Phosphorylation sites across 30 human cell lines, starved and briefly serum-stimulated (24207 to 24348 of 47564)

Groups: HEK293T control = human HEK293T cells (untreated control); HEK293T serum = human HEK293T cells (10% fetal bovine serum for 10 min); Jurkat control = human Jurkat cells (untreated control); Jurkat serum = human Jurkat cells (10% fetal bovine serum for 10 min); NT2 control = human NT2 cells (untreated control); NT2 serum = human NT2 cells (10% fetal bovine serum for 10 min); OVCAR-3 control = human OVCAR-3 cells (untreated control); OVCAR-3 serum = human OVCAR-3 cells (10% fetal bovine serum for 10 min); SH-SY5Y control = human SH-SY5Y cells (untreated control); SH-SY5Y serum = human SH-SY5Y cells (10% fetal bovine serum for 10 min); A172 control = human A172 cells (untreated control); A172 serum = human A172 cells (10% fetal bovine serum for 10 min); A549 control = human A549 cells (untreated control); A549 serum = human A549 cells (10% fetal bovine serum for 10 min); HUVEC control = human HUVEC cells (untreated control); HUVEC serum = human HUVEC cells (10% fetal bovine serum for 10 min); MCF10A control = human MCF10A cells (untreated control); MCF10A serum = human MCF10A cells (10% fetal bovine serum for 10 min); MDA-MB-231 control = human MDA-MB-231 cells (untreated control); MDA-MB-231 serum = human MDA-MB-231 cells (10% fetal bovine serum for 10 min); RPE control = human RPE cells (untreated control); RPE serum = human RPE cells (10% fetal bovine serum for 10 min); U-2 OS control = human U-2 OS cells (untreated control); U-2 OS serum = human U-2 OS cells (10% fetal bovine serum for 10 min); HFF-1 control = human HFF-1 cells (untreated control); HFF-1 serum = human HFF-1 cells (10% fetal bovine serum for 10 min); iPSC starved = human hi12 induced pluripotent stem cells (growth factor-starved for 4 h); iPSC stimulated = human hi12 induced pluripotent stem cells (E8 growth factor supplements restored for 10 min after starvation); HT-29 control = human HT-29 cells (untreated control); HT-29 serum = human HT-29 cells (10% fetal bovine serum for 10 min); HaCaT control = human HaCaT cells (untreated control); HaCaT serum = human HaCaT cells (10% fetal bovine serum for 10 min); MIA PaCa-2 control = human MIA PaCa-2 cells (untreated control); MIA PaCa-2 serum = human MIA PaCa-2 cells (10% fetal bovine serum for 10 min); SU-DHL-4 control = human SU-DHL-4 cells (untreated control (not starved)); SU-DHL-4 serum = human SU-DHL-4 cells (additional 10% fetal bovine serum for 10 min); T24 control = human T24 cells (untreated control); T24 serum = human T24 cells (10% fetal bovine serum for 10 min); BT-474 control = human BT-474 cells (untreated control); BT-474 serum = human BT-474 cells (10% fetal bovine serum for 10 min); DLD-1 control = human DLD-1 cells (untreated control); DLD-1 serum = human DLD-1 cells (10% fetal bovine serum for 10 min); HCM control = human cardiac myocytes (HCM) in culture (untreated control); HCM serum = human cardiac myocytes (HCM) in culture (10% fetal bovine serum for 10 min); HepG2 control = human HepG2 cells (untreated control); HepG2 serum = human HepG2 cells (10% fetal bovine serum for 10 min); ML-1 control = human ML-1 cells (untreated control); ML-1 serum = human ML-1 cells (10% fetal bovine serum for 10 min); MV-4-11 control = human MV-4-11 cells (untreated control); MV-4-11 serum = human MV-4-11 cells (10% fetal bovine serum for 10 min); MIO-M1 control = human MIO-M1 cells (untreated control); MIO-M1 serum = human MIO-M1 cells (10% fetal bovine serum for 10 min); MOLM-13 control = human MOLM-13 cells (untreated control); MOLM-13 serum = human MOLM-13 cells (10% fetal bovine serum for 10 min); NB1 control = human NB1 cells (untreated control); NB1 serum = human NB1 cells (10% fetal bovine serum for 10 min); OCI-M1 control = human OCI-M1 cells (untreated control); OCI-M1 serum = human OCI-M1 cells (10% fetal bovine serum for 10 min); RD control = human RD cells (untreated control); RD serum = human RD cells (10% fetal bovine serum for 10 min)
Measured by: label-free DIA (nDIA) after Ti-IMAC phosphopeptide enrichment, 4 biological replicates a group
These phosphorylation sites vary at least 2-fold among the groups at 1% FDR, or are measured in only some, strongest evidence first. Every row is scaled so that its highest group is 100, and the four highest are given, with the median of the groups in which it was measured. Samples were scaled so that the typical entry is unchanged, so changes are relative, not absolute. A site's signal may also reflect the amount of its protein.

| symbol | site | accession | protein | levels |
| --- | --- | --- | --- | --- |
| FLNA | Y1604 | P21333 | Filamin-A | HUVEC serum (100), HUVEC control (84), HFF-1 control (42), HFF-1 serum (41), median of 12 (26) |
| TLE3 | S286 | Q04726 | Transducin-like enhancer protein 3 | BT-474 serum (100), Jurkat serum (95), ML-1 serum (90), BT-474 control (89), median of 58 (41) |
| KIF4A | S810 | O95239 | Chromosome-associated kinesin KIF4A | HaCaT serum (100), HaCaT control (70), MIA PaCa-2 serum (48), SH-SY5Y control (45), median of 18 (31) |
| PCF11 | T1530 | O94913 | Pre-mRNA cleavage complex 2 protein Pcf11 | SU-DHL-4 control (100), SU-DHL-4 serum (96), MV-4-11 serum (69), MV-4-11 control (65), median of 60 (27) |
| TBC1D17 | S602 | Q9HA65 | TBC1 domain family member 17 | HCM control (100), MCF10A serum (30), HCM serum (21), MDA-MB-231 control (13), median of 6 (13) |
| PRKCD | S299 | Q05655 | Protein kinase C delta type | OVCAR-3 control (100), OVCAR-3 serum (48), HEK293T control (35), NT2 control (20), median of 10 (8) |
| DCBLD1 | S556 | Q8N8Z6 | Discoidin, CUB and LCCL domain-containing protein 1 | RPE serum (100), HUVEC serum (65), MDA-MB-231 serum (57), MIO-M1 serum (56), median of 24 (27) |
| USP36 | S546 | Q9P275 | Ubiquitin carboxyl-terminal hydrolase 36 | Jurkat control (100), Jurkat serum (84), OCI-M1 control (80), OCI-M1 serum (71), median of 38 (18) |
| DCHS1 | S3055 | Q96JQ0 | Protocadherin-16 | HUVEC control (100), HUVEC serum (63), NT2 control (34), SH-SY5Y control (33), median of 14 (12) |
| CAMK4 | S341 | Q16566 | Calcium/calmodulin-dependent protein kinase type IV | NB1 serum (100), OVCAR-3 serum (81), U-2 OS serum (59), T24 serum (41), median of 24 (13) |
| TSC22D4 | T229 | Q9Y3Q8 | TSC22 domain family protein 4 | HFF-1 control (100), HCM control (86), SU-DHL-4 control (83), HCM serum (79), median of 60 (34) |
| LIN52 | S28 | Q52LA3 | Protein lin-52 homolog | SU-DHL-4 serum (100), HepG2 serum (89), SU-DHL-4 control (86), HepG2 control (78), median of 60 (53) |
| MACROH2A1 | S313 | O75367 | Core histone macro-H2A.1 | MV-4-11 serum (100), MOLM-13 serum (99), HT-29 control (83), MOLM-13 control (73), median of 34 (26) |
| TDRD3 | S432 | Q9H7E2 | Tudor domain-containing protein 3 | HCM control (100), BT-474 control (66), HT-29 control (62), HCM serum (46), median of 18 (6) |
| SLTM | S201 | Q9NWH9 | SAFB-like transcription modulator | MIA PaCa-2 serum (100), MIA PaCa-2 control (89), HT-29 serum (61), iPSC stimulated (52), median of 24 (14) |
| USP10 | S365 | Q14694 | Ubiquitin carboxyl-terminal hydrolase 10 | MIA PaCa-2 serum (100), MIA PaCa-2 control (94), A549 serum (77), A549 control (77), median of 60 (40) |
| SCAF1 | S738 | Q9H7N4 | Splicing factor, arginine/serine-rich 19 | Jurkat control (100), Jurkat serum (94), OCI-M1 serum (55), MOLM-13 serum (51), median of 30 (12) |
| INTS12 | S427 | Q96CB8 | Integrator complex subunit 12 | T24 control (100), HaCaT control (88), HEK293T control (83), Jurkat control (82), median of 36 (14) |
| FHOD1 | S573 | Q9Y613 | FH1/FH2 domain-containing protein 1 | RPE control (100), MCF10A control (96), HUVEC control (96), MIO-M1 control (86), median of 60 (41) |
| FLG | S1156 | P20930 | Filaggrin | OVCAR-3 control (100), OVCAR-3 serum (99), HaCaT control (16), HaCaT serum (11), median of 6 (11) |
| SHROOM1 | S166 | Q2M3G4 | Protein Shroom1 | MCF10A serum (100), U-2 OS serum (67), HEK293T serum (62), MCF10A control (59), median of 32 (28) |
| CCNE1 | T395 | P24864 | G1/S-specific cyclin-E1 | MOLM-13 control (100), U-2 OS control (87), RD control (66), U-2 OS serum (57), median of 24 (15) |
| ICE1 | S1692 | Q9Y2F5 | Little elongation complex subunit 1 | BT-474 control (100), BT-474 serum (98), T24 control (90), A549 control (82), median of 60 (40) |
| DNAJC6 | S714 | O75061 | Auxilin | SH-SY5Y control (100), OCI-M1 serum (92), OCI-M1 control (80), SH-SY5Y serum (80), median of 18 (11) |
| SH3D19 | S297 | Q5HYK7 | SH3 domain-containing protein 19 | HFF-1 serum (100), HCM serum (61), OVCAR-3 control (52), OVCAR-3 serum (28), median of 16 (5) |
| RBM26 | S127 | Q5T8P6 | RNA-binding protein 26 | SU-DHL-4 control (100), SU-DHL-4 serum (91), MCF10A control (76), HaCaT control (73), median of 60 (40) |
| ZNF638 | S420 | Q14966 | Zinc finger protein 638 | iPSC starved (100), iPSC stimulated (95), T24 control (91), T24 serum (81), median of 46 (15) |
| MACF1 | T7213 | Q9UPN3 | Microtubule-actin cross-linking factor 1, isoforms 1/2/3/4/5 | iPSC stimulated (100), iPSC starved (99), T24 control (67), RD serum (66), median of 56 (22) |
| CPPED1 | S2 | Q9BRF8 | Serine/threonine-protein phosphatase CPPED1 | HepG2 control (100), HepG2 serum (91), HFF-1 serum (48), HFF-1 control (38), median of 22 (21) |
| NRIP3 | S40 | Q9NQ35 | Nuclear receptor-interacting protein 3 | RPE control (100), HCM control (73), A172 control (73), HEK293T serum (67), median of 24 (22) |
| SNTB1 | S236 | Q13884 | Beta-1-syntrophin | MV-4-11 control (100), MOLM-13 serum (93), MV-4-11 serum (72), MOLM-13 control (68), median of 18 (13) |
| PCF11 | S777 | O94913 | Pre-mRNA cleavage complex 2 protein Pcf11 | SU-DHL-4 control (100), OCI-M1 serum (93), OCI-M1 control (90), SU-DHL-4 serum (84), median of 60 (36) |
| EIF5A | S44 | P63241 | Eukaryotic translation initiation factor 5A-1 | MOLM-13 serum (100), DLD-1 control (82), DLD-1 serum (76), MOLM-13 control (69), median of 24 (42) |
| SEPHS2 | S33 | Q99611 | Selenide, water dikinase 2 | ML-1 serum (100), ML-1 control (76), OCI-M1 serum (70), OCI-M1 control (64), median of 18 (28) |
| SIPA1L3 | S1109 | O60292 | Signal-induced proliferation-associated 1-like protein 3 | RD control (100), ML-1 control (83), A172 serum (78), ML-1 serum (76), median of 32 (25) |
| FAM13A | S863 | O94988 | Protein FAM13A | OVCAR-3 control (100), OVCAR-3 serum (85), ML-1 control (75), HT-29 control (66), median of 20 (22) |
| CTNNBL1 | S545 | Q8WYA6 | Beta-catenin-like protein 1 | HepG2 serum (100), HepG2 control (92), SU-DHL-4 serum (73), HUVEC serum (70), median of 60 (39) |
| NACC1 | S188 | Q96RE7 | Nucleus accumbens-associated protein 1 | iPSC starved (100), NT2 control (80), iPSC stimulated (78), NT2 serum (65), median of 32 (15) |
| ZC3H13 | S1210 | Q5T200 | Zinc finger CCCH domain-containing protein 13 | SU-DHL-4 serum (100), SU-DHL-4 control (90), MIA PaCa-2 control (29), NT2 control (25), median of 16 (12) |
| PLEKHG3 | T400 | A1L390 | Pleckstrin homology domain-containing family G member 3 | HCM control (100), HCM serum (50), MCF10A serum (6), MCF10A control (5), median of 8 (2) |
| ZBTB21 | S434 | Q9ULJ3 | Zinc finger and BTB domain-containing protein 21 | MIA PaCa-2 serum (100), SH-SY5Y serum (71), SH-SY5Y control (55), NB1 serum (55), median of 30 (30) |
| ZNF608 | T1318 | Q9ULD9 | Zinc finger protein 608 | NB1 control (100), SH-SY5Y control (96), NB1 serum (86), ML-1 control (65), median of 26 (35) |
| RBM39 | S341 | Q14498 | RNA-binding protein 39 | iPSC stimulated (100), Jurkat serum (75), OCI-M1 control (69), Jurkat control (59), median of 32 (15) |
| PRKDC | S4026 | P78527 | DNA-dependent protein kinase catalytic subunit | SU-DHL-4 control (100), SU-DHL-4 serum (83), MOLM-13 serum (52), MOLM-13 control (47), median of 60 (32) |
| COX4I1 | S30 | P13073 | Cytochrome c oxidase subunit 4 isoform 1, mitochondrial | Jurkat serum (100), A549 control (62), OCI-M1 serum (60), Jurkat control (53), median of 22 (9) |
| ELF4 | S545 | Q99607 | ETS-related transcription factor Elf-4 | MV-4-11 control (100), MV-4-11 serum (75), T24 serum (34), U-2 OS serum (22), median of 6 (22) |
| SUPT5H | T775 | O00267 | Transcription elongation factor SPT5 | iPSC stimulated (100), iPSC starved (100), OVCAR-3 serum (89), OVCAR-3 control (88), median of 60 (44) |
| TBC1D5 | S776 | Q92609 | TBC1 domain family member 5 | NB1 control (100), NB1 serum (79), RD control (67), MIO-M1 control (58), median of 24 (31) |
| TP53BP1 | S525 | Q12888 | TP53-binding protein 1 | HFF-1 control (100), RPE control (90), HT-29 control (88), HFF-1 serum (84), median of 58 (34) |
| EPB41L4B | S428 | Q9H329 | Band 4.1-like protein 4B | HT-29 serum (100), DLD-1 control (91), HT-29 control (91), BT-474 control (82), median of 20 (42) |
| MAGOHB | S108 | Q96A72 | Protein mago nashi homolog 2 | HaCaT control (100), HaCaT serum (93), NT2 control (86), HEK293T control (84), median of 60 (46) |
| SARG | S339 | Q9BW04 | Specifically androgen-regulated gene protein | HaCaT serum (100), HT-29 serum (96), MCF10A control (88), MCF10A serum (57), median of 12 (27) |
| TACC2 | S859 | O95359 | Transforming acidic coiled-coil-containing protein 2 | HaCaT serum (100), HaCaT control (99), OVCAR-3 control (92), OVCAR-3 serum (84), median of 8 (22) |
| MTM1 | S591 | Q13496 | Myotubularin | MV-4-11 serum (100), HepG2 serum (92), MOLM-13 control (90), MOLM-13 serum (89), median of 56 (28) |
| RAB11FIP5 | S418 | Q9BXF6 | Rab11 family-interacting protein 5 | HFF-1 serum (100), HCM serum (76), HFF-1 control (56), RPE serum (30), median of 22 (6) |
| NDRG2 | S328 | Q9UN36 | Protein NDRG2 | MIA PaCa-2 control (100), MIA PaCa-2 serum (85), HaCaT control (67), HT-29 control (59), median of 12 (9) |
| FMN1 | S518 | Q68DA7 | Formin-1 | NB1 control (100), NB1 serum (39), RD control (30), RD serum (25), median of 12 (13) |
| PRR14 | Y332 | Q9BWN1 | Proline-rich protein 14 | MIO-M1 serum (100), MV-4-11 serum (91), U-2 OS serum (91), T24 serum (84), median of 24 (19) |
| ZMYND8 | S486 | Q9ULU4 | MYND-type zinc finger-containing chromatin reader ZMYND8 | NT2 control (100), SU-DHL-4 control (86), SU-DHL-4 serum (80), A549 control (72), median of 60 (32) |
| SMAD2 | T8 | Q15796 | Mothers against decapentaplegic homolog 2 | HFF-1 control (100), HCM control (92), RPE control (84), A549 control (77), median of 60 (32) |
| SCFD1 | S303 | Q8WVM8 | Sec1 family domain-containing protein 1 | BT-474 serum (100), MDA-MB-231 serum (92), BT-474 control (90), HepG2 serum (83), median of 60 (37) |
| DNMT3B | T43 | Q9UBC3 | DNA (cytosine-5)-methyltransferase 3B | iPSC stimulated (100), iPSC starved (65), NT2 serum (2), NT2 control (<1) |
| MOV10 | T160 | Q9HCE1 | Helicase MOV-10 | ML-1 control (100), ML-1 serum (68), HepG2 serum (39), MIO-M1 control (37), median of 18 (15) |
| ANXA1 | T136 | P04083 | Annexin A1 | RD serum (100), RD control (50), A549 control (41), A549 serum (37), median of 26 (6) |
| RALGAPA1 | S1000 | Q6GYQ0 | Ral GTPase-activating protein subunit alpha-1 | NB1 control (100), HepG2 serum (98), HepG2 control (95), NB1 serum (73), median of 18 (23) |
| PKP3 | Y84 | Q9Y446 | Plakophilin-3 | BT-474 control (100), BT-474 serum (81), MCF10A serum (61), MCF10A control (30), median of 10 (15) |
| ALDOA | S39 | P04075 | Fructose-bisphosphate aldolase A | HCM control (100), HCM serum (100), ML-1 control (85), HFF-1 control (84), median of 60 (27) |
| EIF2AK4 | T899 | Q9P2K8 | eIF-2-alpha kinase GCN2 | iPSC starved (100), A172 control (69), iPSC stimulated (62), DLD-1 control (51), median of 12 (39) |
| FRMD4A | S901 | Q9P2Q2 | FERM domain-containing protein 4A | HCM serum (100), HCM control (45), NB1 control (24), NB1 serum (15), median of 6 (15) |
| SERINC3 | T365 | Q13530 | Serine incorporator 3 | MCF10A serum (100), ML-1 control (59), iPSC stimulated (36), MCF10A control (33), median of 22 (9) |
| PDS5A | S1305 | Q29RF7 | Sister chromatid cohesion protein PDS5 homolog A | SU-DHL-4 control (100), SU-DHL-4 serum (88), HT-29 serum (54), HT-29 control (53), median of 60 (30) |
| KIF15 | S1083 | Q9NS87 | Kinesin-like protein KIF15 | MDA-MB-231 serum (100), MDA-MB-231 control (91), Jurkat serum (72), RD control (56), median of 22 (17) |
| TSC1 | S505 | Q92574 | Hamartin | HFF-1 control (100), RPE control (58), HCM control (56), HFF-1 serum (53), median of 60 (27) |
| INTS14 | S387 | Q96SY0 | Integrator complex subunit 14 | MV-4-11 serum (100), Jurkat control (75), OCI-M1 serum (66), U-2 OS serum (62), median of 54 (12) |
| SOWAHB | S258 | A6NEL2 | Ankyrin repeat domain-containing protein SOWAHB | HT-29 control (100), HT-29 serum (92), BT-474 serum (49), BT-474 control (47), median of 10 (8) |
| BRPF1 | S238 | P55201 | Peregrin | SU-DHL-4 serum (100), OCI-M1 serum (79), OCI-M1 control (77), SU-DHL-4 control (56), median of 48 (21) |
| AHNAK | S5377 | Q09666 | Neuroblast differentiation-associated protein AHNAK | HFF-1 control (100), HUVEC serum (47), HaCaT control (17), A172 control (15), median of 18 (3) |
| RDX | S532 | P35241 | Radixin | OVCAR-3 control (100), HEK293T control (91), HaCaT serum (23), OVCAR-3 serum (19), median of 18 (8) |
| FAM131B | S102 | Q86XD5 | Protein FAM131B | A172 serum (100), NT2 control (98), A172 control (90), NT2 serum (82), median of 14 (29) |
| RPRD2 | S758 | Q5VT52 | Regulation of nuclear pre-mRNA domain-containing protein 2 | MCF10A control (100), NB1 serum (84), HT-29 serum (81), T24 control (76), median of 60 (34) |
| SPTLC1 | S204 | O15269 | Serine palmitoyltransferase 1 | Jurkat control (100), Jurkat serum (74), OCI-M1 serum (3), MOLM-13 serum (2), median of 8 (2) |
| PDGFRA | Y742 | P16234 | Platelet-derived growth factor receptor alpha | HCM serum (100), HCM control (79), HFF-1 serum (30), HFF-1 control (12), median of 6 (12) |
| MAST4 | S270 | O15021 | Microtubule-associated serine/threonine-protein kinase 4 | MCF10A control (100), MCF10A serum (35), HaCaT control (32), HaCaT serum (23), median of 12 (8) |
| CLASRP | S335 | Q8N2M8 | CLK4-associating serine/arginine rich protein | MIA PaCa-2 serum (100), MIA PaCa-2 control (89), MCF10A control (72), A549 control (70), median of 60 (35) |
| ANKIB1 | S441 | Q9P2G1 | Ankyrin repeat and IBR domain-containing protein 1 | OCI-M1 serum (100), OCI-M1 control (80), A549 control (24), A549 serum (24), median of 18 (11) |
| ANKIB1 | S911 | Q9P2G1 | Ankyrin repeat and IBR domain-containing protein 1 | BT-474 control (100), MCF10A control (89), A172 serum (79), HCM control (74), median of 34 (23) |
| MYCBP2 | S2871 | O75592 | E3 ubiquitin-protein ligase MYCBP2 | SU-DHL-4 control (100), MOLM-13 serum (99), SU-DHL-4 serum (94), MCF10A control (92), median of 60 (37) |
| DEPDC5 | S579 | O75140 | GATOR1 complex protein DEPDC5 | HCM serum (100), MCF10A control (94), SU-DHL-4 control (87), ML-1 control (85), median of 58 (41) |
| EEIG2 | S288 | Q5T8I3 | EEIG family member 2 | HaCaT serum (100), T24 serum (49), HaCaT control (41), NT2 control (28), median of 10 (20) |
| FLI1 | S79 | Q01543 | Friend leukemia integration 1 transcription factor | SU-DHL-4 control (100), SU-DHL-4 serum (97), HUVEC control (97), HUVEC serum (83), median of 14 (37) |
| ATAD2 | S165 | Q6PL18 | ATPase family AAA domain-containing protein 2 | MOLM-13 serum (100), MOLM-13 control (84), SU-DHL-4 control (61), HepG2 serum (52), median of 22 (13) |
| SFPQ | S273 | P23246 | Splicing factor, proline- and glutamine-rich | SU-DHL-4 control (100), SU-DHL-4 serum (95), SH-SY5Y control (60), Jurkat control (56), median of 20 (28) |
| FOXO3 | S574 | O43524 | Forkhead box protein O3 | BT-474 serum (100), NB1 serum (91), NB1 control (85), BT-474 control (77), median of 44 (38) |
| NEDD4L | S446 | Q96PU5 | E3 ubiquitin-protein ligase NEDD4-like | MDA-MB-231 control (100), OVCAR-3 control (24), MDA-MB-231 serum (<1), OVCAR-3 serum (<1) |
| ERCC6L | S1000 | Q2NKX8 | DNA excision repair protein ERCC-6-like | MOLM-13 serum (100), Jurkat serum (93), Jurkat control (70), MOLM-13 control (58), median of 6 (58) |
| IQGAP1 | S1540 | P46940 | Ras GTPase-activating-like protein IQGAP1 | MIO-M1 control (100), MIO-M1 serum (94), MV-4-11 control (15), MV-4-11 serum (14), median of 8 (12) |
| PPP3CB | S116 | P16298 | Serine/threonine-protein phosphatase 2B catalytic subunit beta isoform | MOLM-13 serum (100), MOLM-13 control (76), OCI-M1 control (42), SU-DHL-4 control (42), median of 12 (14) |
| NSMCE3 | S304 | Q96MG7 | Non-structural maintenance of chromosomes element 3 homolog | Jurkat control (100), A549 serum (99), T24 control (86), SU-DHL-4 control (82), median of 40 (34) |
| CAP2 | S261 | P40123 | Adenylyl cyclase-associated protein 2 | HFF-1 serum (100), HFF-1 control (41), RD serum (40), RD control (33), median of 16 (13) |
| RIF1 | S1706 | Q5UIP0 | Telomere-associated protein RIF1 | iPSC starved (100), iPSC stimulated (92), NT2 control (71), MDA-MB-231 control (67), median of 22 (27) |
| GAS2L3 | S431 | Q86XJ1 | GAS2-like protein 3 | T24 control (100), T24 serum (32), MIO-M1 control (28), DLD-1 control (22), median of 28 (6) |
| PTPN13 | S294 | Q12923 | Tyrosine-protein phosphatase non-receptor type 13 | HFF-1 control (100), MCF10A control (65), HFF-1 serum (48), HaCaT control (46), median of 20 (11) |
| NUMA1 | T1952 | Q14980 | Nuclear mitotic apparatus protein 1 | OCI-M1 serum (100), OCI-M1 control (88), RD serum (55), RD control (44), median of 32 (25) |
| SPECC1L | S384 | Q69YQ0 | Cytospin-A | RPE serum (100), HFF-1 control (91), RPE control (89), HUVEC control (85), median of 60 (30) |
| TNS3 | S762 | Q68CZ2 | Tensin-3 | HT-29 control (100), ML-1 serum (67), HT-29 serum (63), RPE serum (60), median of 16 (30) |
| XXYLT1 | S88 | Q8NBI6 | Xyloside xylosyltransferase 1 | HUVEC control (100), HUVEC serum (78), HCM control (23), HepG2 control (23), median of 16 (3) |
| AHDC1 | S995 | Q5TGY3 | Transcription factor Gibbin | SU-DHL-4 control (100), SU-DHL-4 serum (86), MCF10A control (15), U-2 OS serum (14), median of 14 (5) |
| STK38L | T450 | Q9Y2H1 | Serine/threonine-protein kinase 38-like | SH-SY5Y serum (100), HEK293T serum (80), HEK293T control (25), NB1 serum (25), median of 22 (10) |
| CHD8 | Y2208 | Q9HCK8 | Chromodomain-helicase-DNA-binding protein 8 | HUVEC control (100), SH-SY5Y serum (90), RPE control (83), HUVEC serum (81), median of 44 (39) |
| KIAA1217 | S1568 | Q5T5P2 | Sickle tail protein homolog | OVCAR-3 serum (100), HaCaT serum (59), OVCAR-3 control (45), HaCaT control (30), median of 16 (3) |
| PLEKHA5 | Y353 | Q9HAU0 | Pleckstrin homology domain-containing family A member 5 | MCF10A control (100), MCF10A serum (50), BT-474 control (11), BT-474 serum (2), median of 12 (1) |
| LMBRD2 | S687 | Q68DH5 | G-protein coupled receptor-associated protein LMBRD2 | BT-474 control (100), DLD-1 control (92), BT-474 serum (89), NB1 control (81), median of 20 (43) |
| ELFN1 | Y707 | P0C7U0 | Protein ELFN1 | U-2 OS control (100), U-2 OS serum (28), MIA PaCa-2 serum (15), NT2 serum (14), median of 12 (7) |
| REV1 | S301 | Q9UBZ9 | DNA repair protein REV1 | NT2 control (100), SH-SY5Y control (98), HepG2 serum (82), MOLM-13 serum (77), median of 30 (45) |
| SRSF2 | S189 | Q01130 | Serine/arginine-rich splicing factor 2 | SU-DHL-4 serum (100), SH-SY5Y control (80), HaCaT control (78), SU-DHL-4 control (65), median of 26 (20) |
| TTF1 | S403 | Q15361 | Transcription termination factor 1 | BT-474 serum (100), iPSC stimulated (92), OCI-M1 serum (76), BT-474 control (71), median of 42 (26) |
| PITPNM3 | S946 | Q9BZ71 | Membrane-associated phosphatidylinositol transfer protein 3 | MCF10A serum (100), U-2 OS serum (68), HaCaT serum (59), BT-474 control (26), median of 12 (14) |
| C3orf86 | S42 | P0DN24 |  | Jurkat control (100), Jurkat serum (88), OCI-M1 control (47), OCI-M1 serum (44), median of 6 (44) |
| ACACA | S78 | Q13085 | Acetyl-CoA carboxylase 1 | HT-29 control (100), HT-29 serum (76), BT-474 control (38), HepG2 serum (38), median of 10 (19) |
| FLG | S3749 | P20930 | Filaggrin | OVCAR-3 control (100), OVCAR-3 serum (99), HaCaT control (16), HaCaT serum (11), median of 6 (11) |
| TNRC6B | S1512 | Q9UPQ9 | Trinucleotide repeat-containing gene 6B protein | iPSC stimulated (100), OCI-M1 serum (81), U-2 OS serum (75), RD serum (66), median of 40 (42) |
| DCAF10 | S92 | Q5QP82 | DDB1- and CUL4-associated factor 10 | MCF10A control (100), HUVEC control (84), HT-29 serum (69), HUVEC serum (67), median of 60 (40) |
| SRSF6 | S157 | Q13247 | Serine/arginine-rich splicing factor 6 | HaCaT control (100), HaCaT serum (76), SU-DHL-4 serum (52), SU-DHL-4 control (47), median of 6 (47) |
| PTDSS1 | S11 | P48651 | Phosphatidylserine synthase 1 | MCF10A serum (100), MOLM-13 control (100), OCI-M1 control (96), MCF10A control (94), median of 22 (37) |
| SLC7A6 | S30 | Q92536 | Y+L amino acid transporter 2 | Jurkat control (100), Jurkat serum (92), OCI-M1 control (91), MIA PaCa-2 control (90), median of 20 (57) |
| SCRIB | S1298 | Q14160 | Protein scribble homolog | OVCAR-3 serum (100), MV-4-11 control (81), MCF10A serum (81), MV-4-11 serum (64), median of 6 (64) |
| CROCC | S2009 | Q5TZA2 | Rootletin | Jurkat control (100), iPSC starved (57), Jurkat serum (52), RPE control (51), median of 20 (11) |
| EIF5A | S46 | P63241 | Eukaryotic translation initiation factor 5A-1 | SU-DHL-4 serum (100), SU-DHL-4 control (99), HCM serum (89), MOLM-13 serum (82), median of 32 (42) |
| AKR1C1 | S73 | Q04828 | Aldo-keto reductase family 1 member C1 | HepG2 serum (100), HepG2 control (76), A549 control (42), A549 serum (34), median of 6 (34) |
| PLPP6 | S45 | Q8IY26 | Polyisoprenoid diphosphate/phosphate phosphohydrolase PLPP6 | OVCAR-3 serum (100), OVCAR-3 control (79), OCI-M1 control (42), SH-SY5Y control (42), median of 8 (31) |
| CDK17 | S83 | Q00537 | Cyclin-dependent kinase 17 | HUVEC serum (100), HUVEC control (63), HCM control (42), HCM serum (33), median of 42 (10) |
| ITGB4 | T1797 | P16144 | Integrin beta-4 | HT-29 control (100), HaCaT control (98), HT-29 serum (91), DLD-1 control (73), median of 14 (60) |
| TNK1 | S519 | Q13470 | Non-receptor tyrosine-protein kinase TNK1 | HaCaT serum (100), HaCaT control (93), BT-474 serum (79), DLD-1 serum (75), median of 22 (25) |
| RC3H1 | S535 | Q5TC82 | Roquin-1 | MOLM-13 serum (100), MOLM-13 control (99), MCF10A control (98), RPE serum (98), median of 60 (67) |
| BCLAF3 | S192 | A2AJT9 | BCLAF1 and THRAP3 family member 3 | SU-DHL-4 serum (100), MIA PaCa-2 serum (85), SU-DHL-4 control (65), HT-29 serum (59), median of 16 (26) |
| FAM120A | T655 | Q9NZB2 | Constitutive coactivator of PPAR-gamma-like protein 1 | MDA-MB-231 serum (100), MCF10A control (94), MDA-MB-231 control (86), MCF10A serum (83), median of 38 (30) |
| MCAM | S627 | P43121 | Cell surface glycoprotein MUC18 | HUVEC control (100), HUVEC serum (78), U-2 OS serum (13), U-2 OS control (12), median of 16 (3) |
| PEAR1 | Y979 | Q5VY43 | Platelet endothelial aggregation receptor 1 | HUVEC serum (100), HUVEC control (55), HCM serum (30), HCM control (17), median of 18 (3) |
| ARID1A | S382 | O14497 | AT-rich interactive domain-containing protein 1A | SH-SY5Y control (100), NT2 control (90), SH-SY5Y serum (89), MV-4-11 control (87), median of 58 (39) |
| MAP4 | S295 | P27816 | Microtubule-associated protein 4 | HCM control (100), HFF-1 serum (95), HCM serum (62), MCF10A serum (52), median of 18 (14) |
| DIAPH3 | S26 | Q9NSV4 | Protein diaphanous homolog 3 | MDA-MB-231 control (100), HCM serum (71), HCM control (62), MDA-MB-231 serum (59), median of 16 (21) |
| ZDHHC8 | S337 | Q9ULC8 | Palmitoyltransferase ZDHHC8 | ML-1 serum (100), ML-1 control (82), MCF10A control (51), MIO-M1 control (47), median of 34 (12) |